Title: Protein levels across mouse oocyte and preimplantation embryo stages [1-255 of 3319]

Mouse metaphase II oocytes and embryos at the late 1-cell, late 2-cell, 4-cell, 8-cell, morula and blastocyst stages were profiled with an ultrasensitive label-free proteomics workflow. Early development first runs on maternally stored proteins and transcripts. Zygotic genome activation, which in the mouse happens mainly at the 2-cell stage, then shifts control to the embryo's own genes, and the later stages add cell number and begin lineage segregation.

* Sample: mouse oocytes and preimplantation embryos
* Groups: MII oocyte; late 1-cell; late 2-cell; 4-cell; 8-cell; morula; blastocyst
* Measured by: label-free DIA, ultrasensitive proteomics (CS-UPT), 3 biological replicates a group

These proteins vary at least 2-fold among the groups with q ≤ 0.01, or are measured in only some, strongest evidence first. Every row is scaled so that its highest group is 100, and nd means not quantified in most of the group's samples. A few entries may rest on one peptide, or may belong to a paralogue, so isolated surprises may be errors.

Symbol	Accession	Protein name	MII oocyte	late 1-cell	late 2-cell	4-cell	8-cell	morula	blastocyst
H1-2	P15864	Histone H1.2	<1	<1	<1	3	15	31	100
Ybx2	Q9Z2C8	Y-box-binding protein 2	100	89	21	11	4	5	2
H1-5	P43276	Histone H1.5	1	nd	2	3	15	28	100
H1-4	P43274	Histone H1.4	1	<1	<1	2	12	23	100
Stard13	Q923Q2	StAR-related lipid transfer protein 13	69	100	79	59	30	17	2
Hprt1	P00493	Hypoxanthine-guanine phosphoribosyltransferase	3	3	6	10	29	62	100
H1-3	P43277	Histone H1.3	2	2	3	6	20	39	100
Echdc2	Q3TLP5	Enoyl-CoA hydratase domain-containing protein 2, mitochondrial	<1	nd	nd	5	7	31	100
Sp110	Q8BVK9	Sp110 nuclear body protein	nd	2	18	24	65	100	38
Gpd1l	Q3ULJ0	Glycerol-3-phosphate dehydrogenase 1-like protein	2	2	8	18	45	100	93
Pdxk	Q8K183	Pyridoxal kinase	3	3	10	25	61	100	50
Chtop	Q9CY57	Chromatin target of PRMT1 protein	1	2	18	9	20	29	100
Marcksl1	P28667	MARCKS-related protein	3	4	4	5	14	30	100
Sfn	O70456	14-3-3 protein sigma	4	3	8	11	36	81	100
H1-1	P43275	Histone H1.1	4	10	29	25	31	40	100
Slc5a6	Q5U4D8	Sodium-dependent multivitamin transporter	1	nd	3	14	64	100	91
Accsl	Q3UX83	Probable inactive 1-aminocyclopropane-1-carboxylate synthase-like protein 2	100	91	69	53	34	20	3
Ddx18	Q8K363	ATP-dependent RNA helicase DDX18	nd	1	10	13	36	49	100
Top1	Q04750	DNA topoisomerase 1	4	11	28	38	67	79	100
Mdm4	O35618	Protein Mdm4	97	100	85	69	32	26	3
Slbp	P97440	Histone RNA hairpin-binding protein	66	100	23	8	5	6	4
Igf2bp2	Q5SF07	Insulin-like growth factor 2 mRNA-binding protein 2	100	44	3	4	6	10	24
Bub1b	Q9Z1S0	Mitotic checkpoint serine/threonine-protein kinase BUB1 beta	92	100	93	83	60	51	9
Dbt	P53395	Lipoamide acyltransferase component of branched-chain alpha-keto acid dehydrogenase complex, mitochondrial	nd	nd	1	4	20	34	100
Prps1	Q9D7G0	Ribose-phosphate pyrophosphokinase 1	4	5	20	40	77	100	58
Lrpap1	P55302	Alpha-2-macroglobulin receptor-associated protein	42	23	7	8	14	36	100
Akap8	Q9DBR0	A-kinase anchor protein 8	10	5	45	73	88	100	79
Gpd2	Q64521	Glycerol-3-phosphate dehydrogenase, mitochondrial	5	5	5	8	30	54	100
Aacs	Q9D2R0	Acetoacetyl-CoA synthetase	3	nd	19	27	64	100	78
Gabarapl2	P60521	Gamma-aminobutyric acid receptor-associated protein-like 2	8	6	16	26	33	62	100
Lsm14b	Q8CGC4	Protein LSM14 homolog B	71	100	17	15	12	10	5
Set	Q9EQU5	Protein SET	6	7	11	20	38	72	100
Ebna1bp2	Q9D903	Probable rRNA-processing protein EBP2	nd	2	10	13	46	50	100
Lamb1	P02469	Laminin subunit beta-1	100	81	10	7	4	5	20
Oas1c	Q924S2	Inactive 2'-5' oligoadenylate synthetase 1C	100	84	73	81	54	47	7
Parp12	Q8BZ20	Protein mono-ADP-ribosyltransferase PARP12	62	100	53	33	16	12	5
Hist1h2bp	Q8CGP2	Histone H2B type 1-P	5	8	16	16	31	43	100
Eif4enif1	Q9EST3	Eukaryotic translation initiation factor 4E transporter	100	66	13	10	8	6	9
G3bp1	P97855	Ras GTPase-activating protein-binding protein 1	6	6	14	16	29	53	100
Ddx56	Q9D0R4	Probable ATP-dependent RNA helicase DDX56	4	5	9	16	40	62	100
Cnpy4	Q8BQ47	Protein canopy homolog 4	100	79	45	36	10	6	8
H2ac4/H2ac6/H2ac7/…	C0HKE1	Histone H2A type 1-B	8	9	16	15	30	48	100
Alpg	P24823	Alkaline phosphatase, germ cell type	<1	<1	7	16	44	80	100
Astl	Q6HA09	Astacin-like metalloendopeptidase	100	21	19	18	15	12	6
Rimkla	Q6PFX8	N-acetylaspartylglutamate synthase A	100	92	81	72	46	32	8
Psat1	Q99K85	Phosphoserine aminotransferase	nd	nd	7	16	42	80	100
Npm1	Q61937	Nucleophosmin	8	12	15	22	30	60	100
Rfpl4a	Q8VH31	Ret finger protein-like 4A	98	100	51	41	28	24	8
Gdf9	Q07105	Growth/differentiation factor 9	100	45	26	21	19	16	9
Bop1	P97452	Ribosome biogenesis protein BOP1	6	5	16	25	37	51	100
Lasp1	Q61792	LIM and SH3 domain protein 1	7	8	10	9	16	50	100
Gldc	Q91W43	Glycine dehydrogenase (decarboxylating), mitochondrial	9	2	4	10	29	42	100
Zar1	Q80SU3	Zygote arrest protein 1	100	82	11	8	7	5	4
Tk1	P04184	Thymidine kinase, cytosolic	3	nd	9	20	42	60	100
Rhpn2	Q8BWR8	Rhophilin-2	74	100	92	88	49	39	11
Nop56	Q9D6Z1	Nucleolar protein 56	11	10	14	16	35	52	100
Ern1	Q9EQY0	Serine/threonine-protein kinase/endoribonuclease IRE1	93	100	79	66	30	18	9
Ndrg4	Q8BTG7	Protein NDRG4	100	95	86	78	51	39	5
Rab3gap1	Q80UJ7	Rab3 GTPase-activating protein catalytic subunit	87	86	96	100	60	33	11
Rab3gap2	Q8BMG7	Rab3 GTPase-activating protein non-catalytic subunit	87	90	100	100	62	37	9
P4ha1	Q60715	Prolyl 4-hydroxylase subunit alpha-1	nd	nd	2	5	15	21	100
Snx5	Q9D8U8	Sorting nexin-5	3	<1	nd	7	11	30	100
Gtpbp4	Q99ME9	GTP-binding protein 4	6	8	13	19	42	61	100
Reep2	Q8VCD6	Receptor expression-enhancing protein 2	93	100	99	95	54	36	10
Gatad2a	Q8CHY6	Transcriptional repressor p66 alpha	31	19	5	6	16	19	100
Txndc12	Q9CQU0	Thioredoxin domain-containing protein 12	100	71	21	16	5	11	48
Khsrp	Q3U0V1	Far upstream element-binding protein 2	10	11	22	27	35	57	100
Dcaf8	Q8N7N5	DDB1- and CUL4-associated factor 8	98	100	73	56	33	29	11
Ybx3	Q9JKB3	Y-box-binding protein 3	31	33	6	4	10	36	100
Tsr1	Q5SWD9	Pre-rRNA-processing protein TSR1 homolog	11	7	18	23	51	71	100
Tcl1b4	P56844	Protein TCL1B4	95	100	95	75	34	15	6
Hmces	Q8R1M0	Abasic site processing protein HMCES	96	100	53	32	16	14	6
Caprin1	Q60865	Caprin-1	11	10	13	14	21	38	100
Polr1c	P52432	DNA-directed RNA polymerases I and III subunit RPAC1	9	12	24	44	64	96	100
Acadm	P45952	Medium-chain specific acyl-CoA dehydrogenase, mitochondrial	8	9	7	7	24	57	100
Bmp15	Q9Z0L4	Bone morphogenetic protein 15	100	66	39	22	9	7	7
Gulo	P58710	L-gulonolactone oxidase	13	14	12	13	31	64	100
Ptpn18	Q61152	Tyrosine-protein phosphatase non-receptor type 18	100	87	66	64	38	37	9
Ccdc43	Q9CR29	Coiled-coil domain-containing protein 43	5	6	5	4	10	22	100
Elavl1	P70372	ELAV-like protein 1	15	14	8	9	18	24	100
Hdgf	P51859	Hepatoma-derived growth factor	9	10	13	20	32	66	100
Utp18	Q5SSI6	U3 small nucleolar RNA-associated protein 18 homolog	12	9	11	20	61	69	100
Sall4	Q8BX22	Sal-like protein 4	70	42	9	13	35	58	100
Rpl38	Q9JJI8	Large ribosomal subunit protein eL38	18	14	11	11	24	46	100
Glul	P15105	Glutamine synthetase	7	10	40	64	77	100	51
Ndfip2	Q91ZP6	NEDD4 family-interacting protein 2	95	100	67	53	24	13	9
Yme1l1	O88967	ATP-dependent zinc metalloprotease YME1L1	11	10	12	16	26	52	100
Oosp3	G5E8D7	Oocyte-secreted protein 3	100	81	33	23	21	13	7
H2az1/H2az2	P0C0S6	Histone H2A.Z	3	8	10	13	32	62	100
Afap1l2	Q5DTU0	Actin filament-associated protein 1-like 2	90	100	78	66	44	29	10
Trafd1	Q3UDK1	TRAF-type zinc finger domain-containing protein 1	81	100	50	35	23	21	10
Fbl	P35550	rRNA 2'-O-methyltransferase fibrillarin	9	10	11	12	33	47	100
Rif1	Q6PR54	Telomere-associated protein RIF1	8	10	16	26	59	75	100
Rab3d	P35276	Ras-related protein Rab-3D	62	79	77	100	33	29	6
Gtf2f1	Q3THK3	General transcription factor IIF subunit 1	8	7	22	33	48	66	100
Mphosph6	Q9D1Q1	M-phase phosphoprotein 6	100	38	13	9	9	9	15
Imp4	Q8VHZ7	U3 small nucleolar ribonucleoprotein protein IMP4	nd	6	13	19	47	61	100
Ddx39a	Q8VDW0	ATP-dependent RNA helicase DDX39A	8	9	19	20	31	49	100
Usp48	Q3V0C5	Ubiquitin carboxyl-terminal hydrolase 48	23	17	12	12	31	50	100
Impdh1	P50096	Inosine-5'-monophosphate dehydrogenase 1	8	12	14	21	58	100	83
Hnrnpu	Q8VEK3	Heterogeneous nuclear ribonucleoprotein U	11	13	20	25	43	58	100
Map1lc3b	Q9CQV6	Microtubule-associated protein 1 light chain 3 beta	10	9	48	82	74	88	100
Ddx17	Q501J6	Probable ATP-dependent RNA helicase DDX17	12	11	15	17	32	56	100
Hnrnpab	Q99020	Heterogeneous nuclear ribonucleoprotein A/B	11	12	17	23	43	61	100
Tet3	Q8BG87	Methylcytosine dioxygenase TET3	100	97	44	29	15	15	7
H4c1	P62806	Histone H4	7	8	11	12	27	42	100
Mta2	Q9R190	Metastasis-associated protein MTA2	7	5	19	36	64	77	100
Snx2	Q9CWK8	Sorting nexin-2	5	7	4	4	7	12	100
Chka	O54804	Choline kinase alpha	3	6	22	44	68	100	31
Ccar1	Q8CH18	Cell division cycle and apoptosis regulator protein 1	10	10	17	22	39	46	100
Alyref	O08583	THO complex subunit 4	6	7	18	29	36	60	100
Cfdp1	O88271	Craniofacial development protein 1	12	9	15	25	38	59	100
Pno1	Q9CPS7	RNA-binding protein PNO1	6	1	21	32	46	56	100
Rprd1b	Q9CSU0	Regulation of nuclear pre-mRNA domain-containing protein 1B	7	9	19	24	44	53	100
Nat10	Q8K224	RNA cytidine acetyltransferase	9	12	15	16	51	65	100
Glipr2	Q9CYL5	Golgi-associated plant pathogenesis-related protein 1	nd	nd	3	9	16	25	100
Pa2g4	P50580	Proliferation-associated protein 2G4	15	15	21	29	57	88	100
Fabp3	P11404	Fatty acid-binding protein, heart	nd	nd	nd	6	nd	5	100
Nolc1	E9Q5C9	Nucleolar and coiled-body phosphoprotein 1	10	13	21	35	67	100	96
Srsf6	Q3TWW8	Serine/arginine-rich splicing factor 6	13	15	12	18	37	62	100
Ivns1abp	Q920Q8	Influenza virus NS1A-binding protein homolog	nd	4	<1	9	29	42	100
Pdia3	P27773	Protein disulfide-isomerase A3	96	100	80	75	29	19	14
Btf3	Q64152	Transcription factor BTF3	13	13	10	10	18	36	100
Hnrnpa0	Q9CX86	Heterogeneous nuclear ribonucleoprotein A0	10	12	15	17	29	36	100
Smc1a	Q9CU62	Structural maintenance of chromosomes protein 1A	12	14	17	18	39	49	100
Top2a	Q01320	DNA topoisomerase 2-alpha	14	10	11	15	41	47	100
Ptbp1	P17225	Polypyrimidine tract-binding protein 1	12	13	21	24	42	71	100
Cd55	Q61475	Complement decay-accelerating factor, GPI-anchored	100	32	36	37	28	25	9
Glcci1	Q8K3I9	Glucocorticoid-induced transcript 1 protein	57	99	100	72	41	18	6
Eif4e1b	Q3UTA9	Eukaryotic translation initiation factor 4E type 1B	100	85	37	26	13	9	3
Usp10	P52479	Ubiquitin carboxyl-terminal hydrolase 10	12	12	16	25	58	93	100
Rbm3	O89086	RNA-binding protein 3	18	11	18	18	38	70	100
Mospd1	Q8VEL0	Motile sperm domain-containing protein 1	64	71	96	100	54	25	11
Hnrnpm	Q9D0E1	Heterogeneous nuclear ribonucleoprotein M	10	11	13	15	33	43	100
Rps18	P62270	Small ribosomal subunit protein uS13	26	22	16	18	34	58	100
Got2	P05202	Aspartate aminotransferase, mitochondrial	9	8	10	16	22	35	100
Matr3	Q8K310	Matrin-3	12	12	15	14	24	35	100
Supt5h	O55201	Transcription elongation factor SPT5	14	15	15	22	56	64	100
Cul5	Q9D5V5	Cullin-5	13	13	16	18	38	63	100
Q8BGC1	Q8BGC1	UPF0489 protein C5orf22 homolog	84	100	79	65	24	16	6
Hnrnpll	Q921F4	Heterogeneous nuclear ribonucleoprotein L-like	9	10	10	13	27	35	100
Rpl35	Q6ZWV7	Large ribosomal subunit protein uL29	21	17	13	15	29	42	100
Prep	Q9QUR6	Prolyl endopeptidase	10	9	9	11	17	25	100
Ptges3	Q9R0Q7	Prostaglandin E synthase 3	100	82	12	10	16	39	71
Rplp2	P99027	Large ribosomal subunit protein P2	21	13	14	18	24	47	100
Sh2d3c	Q9QZS8	SH2 domain-containing protein 3C	35	43	100	95	50	36	7
Rps8	P62242	Small ribosomal subunit protein eS8	25	23	15	17	33	59	100
Gtf2f2	Q8R0A0	General transcription factor IIF subunit 2	12	11	25	34	56	75	100
Rps16	P14131	Small ribosomal subunit protein uS9	22	21	14	17	36	60	100
Myef2	Q8C854	Myelin expression factor 2	11	14	17	15	28	39	100
Wsb1	O54927	WD repeat and SOCS box-containing protein 1	3	3	32	62	100	92	48
Bcar3	Q9QZK2	Breast cancer anti-estrogen resistance protein 3 homolog	85	100	73	35	15	3	9
Oas1d	Q8VI95	Inactive 2'-5'-oligoadenylate synthase 1D	100	78	82	83	59	41	11
Cad	B2RQC6	Multifunctional protein CAD	17	15	20	25	64	100	96
Ppan	Q91YU8	Suppressor of SWI4 1 homolog	9	9	14	20	64	57	100
Cbx2	P30658	Chromobox protein homolog 2	100	84	46	36	25	16	12
Dazl	Q64368	Deleted in azoospermia-like	100	79	20	13	11	5	6
Mtmr14	Q8VEL2	Phosphatidylinositol-3,5-bisphosphate 3-phosphatase MTMR14	87	93	97	100	82	62	16
Rnf34	Q99KR6	E3 ubiquitin-protein ligase RNF34	68	100	38	26	11	10	10
Ipo4	Q8VI75	Importin-4	12	18	20	30	57	100	96
Rbpms2	Q8VC52	RNA-binding protein with multiple splicing 2	74	26	9	9	20	38	100
Rps13	P62301	Small ribosomal subunit protein uS15	23	18	14	15	32	58	100
Prpsap2	Q8R574	Phosphoribosyl pyrophosphate synthase-associated protein 2	10	13	17	22	60	90	100
Dnajc21	E9Q8D0	DnaJ homolog subfamily C member 21	13	13	21	28	57	94	100
Zc3h6	Q8BYK8	Zinc finger CCCH domain-containing protein 6	84	100	88	76	52	47	13
Bod1	Q5SQY2	Biorientation of chromosomes in cell division protein 1	100	95	44	28	13	10	3
Tra2a	Q6PFR5	Transformer-2 protein homolog alpha	12	10	9	11	28	51	100
Mybbp1a	Q7TPV4	Myb-binding protein 1A	4	11	4	11	36	54	100
Phgdh	Q61753	D-3-phosphoglycerate dehydrogenase	17	16	19	22	52	81	100
Eri1	Q7TMF2	3'-5' exoribonuclease 1	2	nd	nd	nd	26	nd	100
Rpl27	P61358	Large ribosomal subunit protein eL27	24	19	15	17	35	61	100
Ddx21	Q9JIK5	Nucleolar RNA helicase 2	2	3	9	16	46	70	100
Rps7	P62082	Small ribosomal subunit protein eS7	24	21	14	14	33	53	100
Tdrp	Q8C5P7	Testis development-related protein	17	18	17	14	9	13	100
Hcfc1	Q61191	Host cell factor 1	13	17	20	21	34	47	100
Nfatc2ip	O09130	NFATC2-interacting protein	10	15	11	8	12	30	100
Dab2	P98078	Disabled homolog 2	26	22	18	14	10	13	100
Rps10	P63325	Small ribosomal subunit protein eS10	23	20	15	15	29	47	100
Polr2b	Q8CFI7	DNA-directed RNA polymerase II subunit RPB2	15	16	25	29	41	56	100
Exosc10	P56960	Exosome complex component 10	11	6	10	18	48	41	100
Acadl	P51174	Long-chain specific acyl-CoA dehydrogenase, mitochondrial	13	12	12	13	22	32	100
Tmem41b	Q8K1A5	Transmembrane protein 41B	16	17	14	18	36	52	100
Rps4x	P62702	Small ribosomal subunit protein eS4	23	19	14	16	33	55	100
Uck2	Q99PM9	Uridine-cytidine kinase 2	8	nd	36	54	49	82	100
Macroh2a1	Q9QZQ8	Core histone macro-H2A.1	8	11	7	8	8	12	100
Ppm1g	Q61074	Protein phosphatase 1G	17	14	21	29	49	66	100
Hmgb1	P63158	High mobility group protein B1	17	15	20	24	39	53	100
Myo1b	P46735	Unconventional myosin-Ib	16	14	17	18	41	52	100
Baz2a	Q91YE5	Bromodomain adjacent to zinc finger domain protein 2A	nd	4	13	20	42	50	100
Ccdc117	Q6PB51	Coiled-coil domain-containing protein 117	100	47	13	12	20	29	13
Atn1	O35126	Atrophin-1	nd	6	7	nd	44	88	100
Jarid2	Q62315	Protein Jumonji	5	8	nd	nd	21	47	100
Spns1	Q8R0G7	Protein spinster homolog 1	5	13	11	23	35	87	100
Lmnb1	P14733	Lamin-B1	18	17	18	20	29	41	100
Mta3	Q924K8	Metastasis-associated protein MTA3	29	29	15	16	35	53	100
Xpnpep1	Q6P1B1	Xaa-Pro aminopeptidase 1	10	14	28	40	53	64	100
Khdrbs1	Q60749	KH domain-containing, RNA-binding, signal transduction-associated protein 1	10	15	24	28	51	48	100
Smn1	P97801	Survival motor neuron protein	63	100	7	6	25	39	54
Ak6	Q8VCP8	Adenylate kinase isoenzyme 6	nd	nd	6	44	55	82	100
Ddx5	Q61656	Probable ATP-dependent RNA helicase DDX5	20	15	22	27	45	72	100
Tcl1a	P56280	T-cell leukemia/lymphoma protein 1A	89	77	100	95	76	57	15
Rsl1d1	Q8BVY0	Ribosomal L1 domain-containing protein 1	13	16	16	19	39	51	100
Asz1	Q8VD46	Ankyrin repeat, SAM and basic leucine zipper domain-containing protein 1	100	87	48	44	27	23	12
Nme2	Q01768	Nucleoside diphosphate kinase B	15	12	18	25	45	78	100
Itpr1	P11881	Inositol 1,4,5-trisphosphate-gated calcium channel ITPR1	100	53	45	40	49	31	12
Nop58	Q6DFW4	Nucleolar protein 58	14	13	16	22	38	58	100
Tox4	Q8BU11	TOX high mobility group box family member 4	13	6	37	39	30	41	100
Parp1	P11103	Poly [ADP-ribose] polymerase 1	18	15	14	15	32	50	100
Sfr1	Q8BP27	Swi5-dependent recombination DNA repair protein 1 homolog	100	78	36	24	13	17	42
Dtx2	Q8R3P2	Probable E3 ubiquitin-protein ligase DTX2	95	100	90	91	63	58	17
Igf2bp1	O88477	Insulin-like growth factor 2 mRNA-binding protein 1	3	7	7	7	19	31	100
Tacc2	Q9JJG0	Transforming acidic coiled-coil-containing protein 2	100	96	91	86	55	50	17
Dis3	Q9CSH3	Exosome complex exonuclease RRP44	5	nd	17	28	56	55	100
Lpin2	Q99PI5	Phosphatidate phosphatase LPIN2	100	93	92	91	80	66	19
Myadm	O35682	Myeloid-associated differentiation marker	4	6	11	8	11	19	100
Pelp1	Q9DBD5	Proline-, glutamic acid- and leucine-rich protein 1	14	17	12	15	46	53	100
Rpsa	P14206	Small ribosomal subunit protein uS2	27	22	15	19	33	64	100
Il10rb	Q61190	Interleukin-10 receptor subunit beta	8	nd	19	22	50	76	100
Eef2k	O08796	Eukaryotic elongation factor 2 kinase	81	78	100	99	76	59	17
Wdr18	Q4VBE8	WD repeat-containing protein 18	16	19	13	18	44	63	100
Idh2	P54071	Isocitrate dehydrogenase [NADP], mitochondrial	5	2	7	9	8	21	100
Sin3a	Q60520	Paired amphipathic helix protein Sin3a	100	42	18	18	24	28	44
Aprt	P08030	Adenine phosphoribosyltransferase	17	12	17	27	53	91	100
Snrpa1	P57784	U2 small nuclear ribonucleoprotein A'	22	19	21	23	37	48	100
Ipo8	Q7TMY7	Importin-8	90	99	100	98	70	58	17
Snu13	Q9D0T1	NHP2-like protein 1	7	9	15	11	23	43	100
Enah	Q03173	Protein enabled homolog	6	3	4	5	18	27	100
Dcbld2	Q91ZV3	Discoidin, CUB and LCCL domain-containing protein 2	100	81	67	55	31	16	7
Hnrnpa1	P49312	Heterogeneous nuclear ribonucleoprotein A1	20	16	20	20	37	48	100
Hist2h2aa1	Q6GSS7	Histone H2A type 2-A	8	9	27	25	34	45	100
Rcc1	Q8VE37	Regulator of chromosome condensation	15	17	21	26	47	62	100
Rpl7a	P12970	Large ribosomal subunit protein eL8	24	23	16	18	36	52	100
Rpl18	P35980	Large ribosomal subunit protein eL18	23	21	16	17	35	55	100
Nme1	P15532	Nucleoside diphosphate kinase A	20	15	23	32	50	91	100
Stx17	Q9D0I4	Syntaxin-17	99	98	100	94	45	33	18
Rpl23a	P62751	Large ribosomal subunit protein uL23	24	23	18	20	33	55	100
Sorbs2	Q3UTJ2	Sorbin and SH3 domain-containing protein 2	91	100	91	70	46	35	15
Rpl17	Q9CPR4	Large ribosomal subunit protein uL22	27	24	17	19	35	52	100
Abcf2	Q99LE6	ATP-binding cassette sub-family F member 2	18	19	33	40	57	66	100
Rpl7	P14148	Large ribosomal subunit protein uL30	27	24	17	18	38	59	100
Vat1	Q62465	Synaptic vesicle membrane protein VAT-1 homolog	83	92	100	99	73	52	16
Cndp2	Q9D1A2	Cytosolic non-specific dipeptidase	18	18	19	22	36	58	100
Rps9	Q6ZWN5	Small ribosomal subunit protein uS4	22	18	14	15	34	59	100
Uggt1	Q6P5E4	UDP-glucose:glycoprotein glucosyltransferase 1	100	70	23	19	25	35	68
Rpl22	P67984	Large ribosomal subunit protein eL22	20	18	15	16	29	49	100
Creld2	Q9CYA0	Protein disulfide isomerase Creld2	100	90	90	85	35	21	16
Rps3	P62908	Small ribosomal subunit protein uS3	23	19	14	15	33	57	100
Fn3krp	Q8K274	Ketosamine-3-kinase	71	100	44	30	20	7	28
Tuba1c	P68373	Tubulin alpha-1C chain	98	87	100	82	28	80	2
Rab3a	P63011	Ras-related protein Rab-3A	100	82	84	83	64	46	11
Dkc1	Q9ESX5	H/ACA ribonucleoprotein complex subunit DKC1	15	19	24	30	48	60	100
Rps24	P62849	Small ribosomal subunit protein eS24	24	24	15	17	35	50	100
Fip1l1	Q9D824	Pre-mRNA 3'-end-processing factor FIP1	100	92	39	32	17	17	33
L1td1	Q587J6	LINE-1 type transposase domain-containing protein 1	nd	nd	6	14	11	15	100
Tomm22	Q9CPQ3	Mitochondrial import receptor subunit TOM22 homolog	7	7	8	9	23	27	100

Maternal factors such as the oocyte mRNA-binding protein Ybx2 and Igf2bp2 are highest in the oocyte and fall sharply by the late 2-cell stage, while the histone stem-loop binding protein Slbp peaks in the late 1-cell embryo. Somatic linker histones H1.1 to H1.5, along with ribosomal proteins as a group, climb steeply toward the blastocyst, in line with growing zygotic translation and chromatin remodelling.